Root metabolites (positive-ion LC-MS) of three African bermudagrass lines with and without sting nematode infestation

African bermudagrass (Cynodon transvaalensis) lines that differ in tolerance to the sting nematode (Belonolaimus longicaudatus) were grown in sand in a greenhouse. They are AB03 (susceptible), AB33 (moderately tolerant) and AB39 (tolerant), and each was either inoculated with the nematode or left uninoculated. The sting nematode is a migratory ectoparasite that feeds on root tips from outside the root, and tolerance here means the plant keeps its root length despite feeding. Whole roots were harvested about three months after inoculation and profiled by untargeted positive-mode LC-MS.

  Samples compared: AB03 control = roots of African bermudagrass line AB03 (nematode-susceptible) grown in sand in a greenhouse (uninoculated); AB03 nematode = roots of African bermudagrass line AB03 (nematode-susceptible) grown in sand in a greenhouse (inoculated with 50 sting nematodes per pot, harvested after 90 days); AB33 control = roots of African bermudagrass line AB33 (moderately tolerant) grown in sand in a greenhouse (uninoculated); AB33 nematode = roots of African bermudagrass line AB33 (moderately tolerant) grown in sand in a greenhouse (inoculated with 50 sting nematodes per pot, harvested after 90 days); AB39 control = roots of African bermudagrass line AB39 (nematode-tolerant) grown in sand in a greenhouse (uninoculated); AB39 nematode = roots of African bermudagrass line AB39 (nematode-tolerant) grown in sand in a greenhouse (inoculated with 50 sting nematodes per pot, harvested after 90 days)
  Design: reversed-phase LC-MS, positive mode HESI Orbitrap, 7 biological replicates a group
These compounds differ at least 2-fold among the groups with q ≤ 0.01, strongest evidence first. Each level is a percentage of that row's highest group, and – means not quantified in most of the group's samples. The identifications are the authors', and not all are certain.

compound	AB03 control	AB03 nematode	AB33 control	AB33 nematode	AB39 control	AB39 nematode
Citrulline	100	88	16	19	15	10
Proline	5	39	47	44	60	100
LL-2,6-Diaminopimelic acid	29	32	72	69	100	77
Hexitol	12	13	32	27	100	44
Guanine	62	100	42	26	36	43
Phosphate	44	65	73	100	36	32
Methionine	22	19	72	100	69	85
Pyridoxal	45	51	55	100	49	42
Isocitric acid	29	46	53	47	44	100
LPE 18:1	82	100	38	79	48	26
Tryptophan	30	50	95	97	88	100
GABA	46	34	90	100	48	65
Leucine	49	48	71	100	84	88
Pipecolic acid	39	100	43	47	34	83
Pyroglutamic acid	100	88	50	35	52	61
Betaine	32	67	99	62	72	100
Lactic acid	65	100	55	71	39	60
2-Oxoglutaric acid	28	57	58	28	55	100
Isoleucine	44	52	73	82	91	100
Pentitol	30	44	30	29	100	43

Citrulline and pyroglutamic acid are highest in the susceptible AB03 line, with or without nematodes, and much lower in the two tolerant lines. Pipecolic acid, a signal for systemic acquired resistance, is higher in inoculated than uninoculated AB03 and AB39 roots but similar in both AB33 groups. Proline also rises with nematodes in AB03 and AB39, and compound names in untargeted data of this kind are putative annotations.